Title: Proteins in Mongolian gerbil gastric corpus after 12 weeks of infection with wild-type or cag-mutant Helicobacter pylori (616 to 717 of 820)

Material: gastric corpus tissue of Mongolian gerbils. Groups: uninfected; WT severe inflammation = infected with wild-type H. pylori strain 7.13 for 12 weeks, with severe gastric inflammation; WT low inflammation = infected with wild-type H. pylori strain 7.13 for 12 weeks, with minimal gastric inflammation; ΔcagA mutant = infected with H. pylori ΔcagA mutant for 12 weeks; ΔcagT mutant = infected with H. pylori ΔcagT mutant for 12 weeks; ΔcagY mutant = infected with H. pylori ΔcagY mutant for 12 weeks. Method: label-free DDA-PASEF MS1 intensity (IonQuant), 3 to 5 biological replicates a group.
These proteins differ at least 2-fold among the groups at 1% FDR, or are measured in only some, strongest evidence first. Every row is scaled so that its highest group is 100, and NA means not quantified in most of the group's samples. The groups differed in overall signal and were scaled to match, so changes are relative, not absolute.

  XP_021496020.1 (ribosomal protein S30)	uninfected = 100, WT severe inflammation = 34, WT low inflammation = 75, ΔcagA mutant = 87, ΔcagT mutant = 61, ΔcagY mutant = 69
  XP_021488203.1 (RNA helicase DDX19A isoform X1)	uninfected = 40, WT severe inflammation = 100, WT low inflammation = 51, ΔcagA mutant = 41, ΔcagT mutant = 44, ΔcagY mutant = 56
  XP_021510547.1	uninfected = 45, WT severe inflammation = 100, WT low inflammation = 42, ΔcagA mutant = 46, ΔcagT mutant = 29, ΔcagY mutant = 35
  XP_021490456.1 (dehydrogenase [ubiquinone] 1 subunit C2)	uninfected = 77, WT severe inflammation = 35, WT low inflammation = 96, ΔcagA mutant = 62, ΔcagT mutant = 100, ΔcagY mutant = 72
  XP_021483355.1 (dehydrogenase-like protein 2)	uninfected = 90, WT severe inflammation = 31, WT low inflammation = 97, ΔcagA mutant = 100, ΔcagT mutant = 85, ΔcagY mutant = 81
  XP_021487344.1 (S-transferase Mu 1)	uninfected = 79, WT severe inflammation = 43, WT low inflammation = 84, ΔcagA mutant = 100, ΔcagT mutant = 96, ΔcagY mutant = 100
  XP_021487305.1 ([Meriones unguiculatus])	uninfected = NA, WT severe inflammation = 100, WT low inflammation = 35, ΔcagA mutant = NA, ΔcagT mutant = NA, ΔcagY mutant = 29
  XP_021511702.1 (protein-related protein 1 isoform X1)	uninfected = 100, WT severe inflammation = 33, WT low inflammation = 76, ΔcagA mutant = 77, ΔcagT mutant = 81, ΔcagY mutant = 62
  XP_021516114.1 ([Meriones unguiculatus])	uninfected = 70, WT severe inflammation = 35, WT low inflammation = 85, ΔcagA mutant = 74, ΔcagT mutant = 100, ΔcagY mutant = 82
  XP_021499900.1 (nexin-1)	uninfected = 53, WT severe inflammation = 100, WT low inflammation = 60, ΔcagA mutant = 36, ΔcagT mutant = 67, ΔcagY mutant = 69
  XP_021501587.1 (domain-containing protein 2)	uninfected = 50, WT severe inflammation = 100, WT low inflammation = 36, ΔcagA mutant = 61, ΔcagT mutant = 48, ΔcagY mutant = 39
  XP_021507768.1 (nuclear ribonucleoprotein A1 isoform X1)	uninfected = 58, WT severe inflammation = 100, WT low inflammation = 41, ΔcagA mutant = 52, ΔcagT mutant = 50, ΔcagY mutant = 82
  XP_021487332.1 (RNA-binding protein 15)	uninfected = 48, WT severe inflammation = 100, WT low inflammation = 60, ΔcagA mutant = NA, ΔcagT mutant = 33, ΔcagY mutant = 53
  XP_021519076.1 (domain-containing protein 51 isoform X1)	uninfected = 72, WT severe inflammation = 36, WT low inflammation = 67, ΔcagA mutant = 100, ΔcagT mutant = 49, ΔcagY mutant = 92
  XP_021501628.1 (protein homolog 1 isoform X1)	uninfected = NA, WT severe inflammation = 100, WT low inflammation = 36, ΔcagA mutant = NA, ΔcagT mutant = NA, ΔcagY mutant = 39
  XP_021498241.1 (microtubule-associated protein-like 1 isoform X1)	uninfected = 76, WT severe inflammation = 41, WT low inflammation = 60, ΔcagA mutant = 100, ΔcagT mutant = 91, ΔcagY mutant = 86
  XP_021490047.1 (1-epimerase)	uninfected = 84, WT severe inflammation = 48, WT low inflammation = 79, ΔcagA mutant = 91, ΔcagT mutant = 100, ΔcagY mutant = 97
  XP_021498793.1 (diphosphate kinase B)	uninfected = 82, WT severe inflammation = 42, WT low inflammation = 71, ΔcagA mutant = 100, ΔcagT mutant = 81, ΔcagY mutant = 70
  XP_021503739.1 (topoisomerase 2-beta isoform X1)	uninfected = 40, WT severe inflammation = 100, WT low inflammation = 96, ΔcagA mutant = NA, ΔcagT mutant = 79, ΔcagY mutant = 37
  XP_021482984.1 (inhibitor 5 isoform X2)	uninfected = 43, WT severe inflammation = 100, WT low inflammation = 52, ΔcagA mutant = 43, ΔcagT mutant = 54, ΔcagY mutant = 49
  XP_021499720.1 (clathrin assembly protein isoform X2)	uninfected = 59, WT severe inflammation = 100, WT low inflammation = 57, ΔcagA mutant = 44, ΔcagT mutant = 56, ΔcagY mutant = 56
  XP_021483662.1 (network integral membrane protein 2-like)	uninfected = 52, WT severe inflammation = 100, WT low inflammation = 34, ΔcagA mutant = 71, ΔcagT mutant = 44, ΔcagY mutant = 55
  XP_021497300.1 (alpha-1(I) chain)	uninfected = 77, WT severe inflammation = 33, WT low inflammation = 77, ΔcagA mutant = 100, ΔcagT mutant = 78, ΔcagY mutant = 83
  XP_021509650.1 (reductase/hydroxypyruvate reductase isoform X1)	uninfected = 64, WT severe inflammation = 39, WT low inflammation = 83, ΔcagA mutant = 58, ΔcagT mutant = 89, ΔcagY mutant = 100
  XP_021491307.1 (domain-containing protein 4)	uninfected = NA, WT severe inflammation = 100, WT low inflammation = NA, ΔcagA mutant = NA, ΔcagT mutant = NA, ΔcagY mutant = 35
  XP_021484836.1 (cell factor 1 isoform X1)	uninfected = 39, WT severe inflammation = 100, WT low inflammation = 50, ΔcagA mutant = 44, ΔcagT mutant = 44, ΔcagY mutant = 51
  XP_021509772.1 (KRas isoform X2)	uninfected = 71, WT severe inflammation = 53, WT low inflammation = 100, ΔcagA mutant = 32, ΔcagT mutant = 80, ΔcagY mutant = 88
  XP_021488436.1 (mitochondrial)	uninfected = 100, WT severe inflammation = 41, WT low inflammation = 84, ΔcagA mutant = 62, ΔcagT mutant = 75, ΔcagY mutant = 73
  XP_021515372.1 (ATP-dependent RNA helicase DDX46)	uninfected = 34, WT severe inflammation = 100, WT low inflammation = 50, ΔcagA mutant = 45, ΔcagT mutant = 45, ΔcagY mutant = 47
  XP_021487934.1 (domain-containing protein GIPC1)	uninfected = 47, WT severe inflammation = 100, WT low inflammation = 44, ΔcagA mutant = 39, ΔcagT mutant = 43, ΔcagY mutant = 42
  XP_021500729.1 (dynein 1 heavy chain 1)	uninfected = 55, WT severe inflammation = 100, WT low inflammation = 62, ΔcagA mutant = 44, ΔcagT mutant = 67, ΔcagY mutant = 66
  XP_021498744.1 (progesterone receptor component 2)	uninfected = 69, WT severe inflammation = 44, WT low inflammation = 64, ΔcagA mutant = 100, ΔcagT mutant = 64, ΔcagY mutant = 72
  XP_021490303.1	uninfected = 66, WT severe inflammation = 33, WT low inflammation = 100, ΔcagA mutant = 56, ΔcagT mutant = 75, ΔcagY mutant = 73
  XP_021487207.1 (glucosyltransferase 1)	uninfected = 38, WT severe inflammation = 100, WT low inflammation = 41, ΔcagA mutant = 34, ΔcagT mutant = 41, ΔcagY mutant = 44
  XP_021517242.1 (carboxyl-terminal hydrolase 14)	uninfected = 48, WT severe inflammation = 100, WT low inflammation = 45, ΔcagA mutant = 55, ΔcagT mutant = 52, ΔcagY mutant = 47
  XP_021496496.1 (dehydrogenase [ubiquinone] iron-sulfur protein 3)	uninfected = 77, WT severe inflammation = 35, WT low inflammation = 100, ΔcagA mutant = 72, ΔcagT mutant = 77, ΔcagY mutant = 74
  XP_021483350.1 (alpha-1(XI) chain)	uninfected = 91, WT severe inflammation = 34, WT low inflammation = 69, ΔcagA mutant = 100, ΔcagT mutant = 93, ΔcagY mutant = 96
  XP_021518713.1 (dehydrogenase [ubiquinone] 1 alpha subcomplex assembly factor 3)	uninfected = 84, WT severe inflammation = 34, WT low inflammation = 67, ΔcagA mutant = 100, ΔcagT mutant = 82, ΔcagY mutant = 83
  XP_021491446.1 (dehydrogenase 1-like protein)	uninfected = 89, WT severe inflammation = 42, WT low inflammation = 68, ΔcagA mutant = 100, ΔcagT mutant = 77, ΔcagY mutant = 69
  XP_021518307.1 (NIT2-like)	uninfected = 98, WT severe inflammation = 47, WT low inflammation = 80, ΔcagA mutant = 100, ΔcagT mutant = 90, ΔcagY mutant = 83
  XP_021499026.1 (specificity mitogen-activated protein kinase kinase 4 isoform X2)	uninfected = 36, WT severe inflammation = 100, WT low inflammation = 46, ΔcagA mutant = 44, ΔcagT mutant = 39, ΔcagY mutant = 51
  XP_021511158.1	uninfected = 58, WT severe inflammation = 100, WT low inflammation = 48, ΔcagA mutant = 53, ΔcagT mutant = 47, ΔcagY mutant = 34
  XP_021505858.1 (complex exonuclease RRP44)	uninfected = NA, WT severe inflammation = 100, WT low inflammation = 43, ΔcagA mutant = NA, ΔcagT mutant = 41, ΔcagY mutant = 53
  XP_021504410.1 (protein C4orf32 homolog isoform X1)	uninfected = 54, WT severe inflammation = 100, WT low inflammation = 47, ΔcagA mutant = NA, ΔcagT mutant = 45, ΔcagY mutant = 38
  XP_021498492.1 (protein 1)	uninfected = 100, WT severe inflammation = 44, WT low inflammation = 90, ΔcagA mutant = 90, ΔcagT mutant = 77, ΔcagY mutant = 85
  XP_021510190.1 ([Meriones unguiculatus])	uninfected = NA, WT severe inflammation = 100, WT low inflammation = 34, ΔcagA mutant = NA, ΔcagT mutant = NA, ΔcagY mutant = NA
  XP_021507682.1 (interaction molecule 1 isoform X1)	uninfected = 49, WT severe inflammation = 100, WT low inflammation = 54, ΔcagA mutant = 37, ΔcagT mutant = 49, ΔcagY mutant = 67
  XP_021507431.1 (protein 1 subunit epsilon)	uninfected = 54, WT severe inflammation = 100, WT low inflammation = 50, ΔcagA mutant = 47, ΔcagT mutant = 52, ΔcagY mutant = 49
  XP_021494974.1 (GTPase-activating protein 1 isoform X1)	uninfected = 55, WT severe inflammation = 100, WT low inflammation = 47, ΔcagA mutant = 63, ΔcagT mutant = 55, ΔcagY mutant = 62
  XP_021496610.1 (reductase 1)	uninfected = 50, WT severe inflammation = 100, WT low inflammation = 38, ΔcagA mutant = 60, ΔcagT mutant = 59, ΔcagY mutant = 49
  XP_021483116.1 (partial)	uninfected = 48, WT severe inflammation = 100, WT low inflammation = 44, ΔcagA mutant = 49, ΔcagT mutant = 42, ΔcagY mutant = 52
  XP_021505666.1 (mannose-6-phosphate receptor)	uninfected = 55, WT severe inflammation = 100, WT low inflammation = 48, ΔcagA mutant = 46, ΔcagT mutant = 49, ΔcagY mutant = 57
  XP_021508456.1 (PPR motif-containing protein)	uninfected = 73, WT severe inflammation = 44, WT low inflammation = 100, ΔcagA mutant = 84, ΔcagT mutant = 83, ΔcagY mutant = 45
  XP_021514769.1 (alpha-2-like)	uninfected = NA, WT severe inflammation = 100, WT low inflammation = 37, ΔcagA mutant = NA, ΔcagT mutant = NA, ΔcagY mutant = 45
  XP_021488189.1 (D-lactate dehydrogenase)	uninfected = 100, WT severe inflammation = 40, WT low inflammation = 91, ΔcagA mutant = 70, ΔcagT mutant = 96, ΔcagY mutant = 70
  XP_021498626.1 (A7 isoform X1)	uninfected = 43, WT severe inflammation = 100, WT low inflammation = 51, ΔcagA mutant = 57, ΔcagT mutant = 47, ΔcagY mutant = 50
  XP_021485423.1 ([Meriones unguiculatus])	uninfected = 100, WT severe inflammation = 38, WT low inflammation = 72, ΔcagA mutant = 56, ΔcagT mutant = 71, ΔcagY mutant = 68
  XP_021501785.1 (nuclear ribonucleoprotein D0 isoform X1)	uninfected = 39, WT severe inflammation = 100, WT low inflammation = 68, ΔcagA mutant = 41, ΔcagT mutant = 37, ΔcagY mutant = 65
  XP_021515550.1 (phosphatase 1 regulatory subunit 1B isoform X1)	uninfected = 72, WT severe inflammation = NA, WT low inflammation = 100, ΔcagA mutant = 95, ΔcagT mutant = 24, ΔcagY mutant = 59
  XP_021510880.1 (dehydrogenase A chain)	uninfected = 46, WT severe inflammation = 100, WT low inflammation = 41, ΔcagA mutant = 49, ΔcagT mutant = 53, ΔcagY mutant = 50
  XP_021486586.1 (reductase)	uninfected = 90, WT severe inflammation = 39, WT low inflammation = 96, ΔcagA mutant = 92, ΔcagT mutant = 100, ΔcagY mutant = 73
  XP_021488159.1 (isoform X1)	uninfected = 80, WT severe inflammation = 44, WT low inflammation = 72, ΔcagA mutant = 100, ΔcagT mutant = 74, ΔcagY mutant = 78
  XP_021488372.1 (mutase 2)	uninfected = 91, WT severe inflammation = 40, WT low inflammation = 72, ΔcagA mutant = 100, ΔcagT mutant = 70, ΔcagY mutant = 63
  XP_021500168.1 (cell adhesion molecule)	uninfected = NA, WT severe inflammation = 100, WT low inflammation = 42, ΔcagA mutant = NA, ΔcagT mutant = NA, ΔcagY mutant = 42
  XP_021515813.1 ([Meriones unguiculatus])	uninfected = 78, WT severe inflammation = 38, WT low inflammation = 55, ΔcagA mutant = 100, ΔcagT mutant = 71, ΔcagY mutant = 69
  XP_021499303.1 (NEDD8-dissociated protein 1)	uninfected = 52, WT severe inflammation = 100, WT low inflammation = 65, ΔcagA mutant = 43, ΔcagT mutant = 62, ΔcagY mutant = 60
  XP_021511553.1	uninfected = 63, WT severe inflammation = 100, WT low inflammation = 56, ΔcagA mutant = 44, ΔcagT mutant = 49, ΔcagY mutant = 39
  XP_021515925.1 (domain and FG repeat-containing protein 1 isoform X1)	uninfected = 64, WT severe inflammation = 100, WT low inflammation = 49, ΔcagA mutant = 39, ΔcagT mutant = 50, ΔcagY mutant = 61
  XP_021518319.1 ([Meriones unguiculatus])	uninfected = 77, WT severe inflammation = 40, WT low inflammation = 100, ΔcagA mutant = 44, ΔcagT mutant = 69, ΔcagY mutant = 98
  XP_021506876.1 (histone macro-H2A.1)	uninfected = 84, WT severe inflammation = 49, WT low inflammation = 82, ΔcagA mutant = 91, ΔcagT mutant = 82, ΔcagY mutant = 100
  XP_021502925.1 (phosphatase 1A)	uninfected = 94, WT severe inflammation = 45, WT low inflammation = 58, ΔcagA mutant = 70, ΔcagT mutant = 95, ΔcagY mutant = 100
  XP_021488533.1 (RNA helicase A isoform X1)	uninfected = 48, WT severe inflammation = 100, WT low inflammation = 62, ΔcagA mutant = 44, ΔcagT mutant = 62, ΔcagY mutant = 63
  XP_021484010.1 (partial)	uninfected = 48, WT severe inflammation = 100, WT low inflammation = 64, ΔcagA mutant = 41, ΔcagT mutant = 45, ΔcagY mutant = 46
  XP_021493193.1 ((S)-NAD(P)H-hydrate dehydratase isoform X1)	uninfected = 70, WT severe inflammation = 42, WT low inflammation = 100, ΔcagA mutant = 67, ΔcagT mutant = 85, ΔcagY mutant = 79
  XP_021505986.1 (SDR family member 4)	uninfected = 83, WT severe inflammation = 40, WT low inflammation = 100, ΔcagA mutant = 75, ΔcagT mutant = 94, ΔcagY mutant = 61
  XP_021500503.1 (reductase)	uninfected = 100, WT severe inflammation = 41, WT low inflammation = 86, ΔcagA mutant = 88, ΔcagT mutant = 92, ΔcagY mutant = 88
  XP_021510444.1 (complex subunit SMARCC2 isoform X1)	uninfected = 52, WT severe inflammation = 100, WT low inflammation = 65, ΔcagA mutant = 49, ΔcagT mutant = 59, ΔcagY mutant = 75
  XP_021504538.1 (complex subunit delta-1)	uninfected = 68, WT severe inflammation = 100, WT low inflammation = 64, ΔcagA mutant = 42, ΔcagT mutant = 61, ΔcagY mutant = 53
  XP_021511761.1 (H1.5 isoform X1)	uninfected = 49, WT severe inflammation = 100, WT low inflammation = 61, ΔcagA mutant = 73, ΔcagT mutant = 45, ΔcagY mutant = 69
  XP_021517612.1 (peroxidase 1)	uninfected = 100, WT severe inflammation = 48, WT low inflammation = 98, ΔcagA mutant = 76, ΔcagT mutant = 91, ΔcagY mutant = 75
  XP_021509954.1 (nuclear ribonucleoprotein A0)	uninfected = 56, WT severe inflammation = 100, WT low inflammation = 46, ΔcagA mutant = 57, ΔcagT mutant = 68, ΔcagY mutant = 80
  XP_021493460.1 (pyrophosphate synthase isoform X1)	uninfected = 56, WT severe inflammation = 100, WT low inflammation = 62, ΔcagA mutant = 53, ΔcagT mutant = 54, ΔcagY mutant = 43
  XP_021492431.1 (sulfurtransferase)	uninfected = 100, WT severe inflammation = 48, WT low inflammation = 70, ΔcagA mutant = 78, ΔcagT mutant = 73, ΔcagY mutant = 64
  XP_021509721.1 (membrane protein 8)	uninfected = 74, WT severe inflammation = 44, WT low inflammation = 57, ΔcagA mutant = 100, ΔcagT mutant = 65, ΔcagY mutant = 69
  XP_021501328.1 (monophosphatase 1)	uninfected = 100, WT severe inflammation = 48, WT low inflammation = 81, ΔcagA mutant = 81, ΔcagT mutant = 84, ΔcagY mutant = 81
  XP_021505278.1 (subunit beta)	uninfected = 54, WT severe inflammation = 100, WT low inflammation = 66, ΔcagA mutant = 45, ΔcagT mutant = 58, ΔcagY mutant = 53
  XP_021519764.1 (fission 1 protein)	uninfected = 100, WT severe inflammation = 46, WT low inflammation = 76, ΔcagA mutant = 92, ΔcagT mutant = 82, ΔcagY mutant = 85
  XP_021488264.1 (kinase WNK1 isoform X1)	uninfected = NA, WT severe inflammation = 100, WT low inflammation = NA, ΔcagA mutant = NA, ΔcagT mutant = 50, ΔcagY mutant = 45
  XP_021485177.1 (nuclear ribonucleoprotein H2)	uninfected = 49, WT severe inflammation = 100, WT low inflammation = 63, ΔcagA mutant = 50, ΔcagT mutant = 51, ΔcagY mutant = 54
  XP_021503772.1 (protein 1)	uninfected = 75, WT severe inflammation = 48, WT low inflammation = 100, ΔcagA mutant = 84, ΔcagT mutant = 83, ΔcagY mutant = 80
  XP_021486789.1 (isoform X1)	uninfected = 76, WT severe inflammation = 100, WT low inflammation = 50, ΔcagA mutant = 45, ΔcagT mutant = 51, ΔcagY mutant = 53
  XP_021489798.1 (domain-containing protein 1)	uninfected = 100, WT severe inflammation = 48, WT low inflammation = 88, ΔcagA mutant = 90, ΔcagT mutant = 91, ΔcagY mutant = 74
  XP_021494505.1 (subunit gamma-1)	uninfected = 61, WT severe inflammation = 100, WT low inflammation = 62, ΔcagA mutant = 46, ΔcagT mutant = 54, ΔcagY mutant = 46
  XP_021494315.1 (and immunoglobulin domain-containing protein 2)	uninfected = 75, WT severe inflammation = 47, WT low inflammation = 66, ΔcagA mutant = 100, ΔcagT mutant = 71, ΔcagY mutant = 69
  XP_021503253.1 (ligase isoform X2)	uninfected = 61, WT severe inflammation = 100, WT low inflammation = 54, ΔcagA mutant = 77, ΔcagT mutant = 52, ΔcagY mutant = 49
  XP_021518927.1 ([Meriones unguiculatus])	uninfected = 76, WT severe inflammation = 100, WT low inflammation = 55, ΔcagA mutant = 64, ΔcagT mutant = 60, ΔcagY mutant = 46
  XP_021506483.1 (decarboxylase domain-containing protein 1 isoform X4)	uninfected = 59, WT severe inflammation = 100, WT low inflammation = 61, ΔcagA mutant = 50, ΔcagT mutant = 57, ΔcagY mutant = 55
  XP_021501905.1 (complex subunit alpha-2 isoform X1)	uninfected = 68, WT severe inflammation = 100, WT low inflammation = 59, ΔcagA mutant = 64, ΔcagT mutant = 58, ΔcagY mutant = 49
  XP_021512748.1 (6-phosphofructokinase)	uninfected = 64, WT severe inflammation = 100, WT low inflammation = 73, ΔcagA mutant = 48, ΔcagT mutant = 66, ΔcagY mutant = 80
  XP_021517975.1 (and immunoglobulin domain-containing protein 1)	uninfected = 100, WT severe inflammation = 49, WT low inflammation = 63, ΔcagA mutant = 96, ΔcagT mutant = 74, ΔcagY mutant = 65
  XP_021517853.1 (pyrophosphate synthase-associated protein 1)	uninfected = 93, WT severe inflammation = NA, WT low inflammation = 67, ΔcagA mutant = 100, ΔcagT mutant = 97, ΔcagY mutant = 67
  XP_021516485.1 (GTPase 1-like)	uninfected = NA, WT severe inflammation = 100, WT low inflammation = NA, ΔcagA mutant = NA, ΔcagT mutant = NA, ΔcagY mutant = NA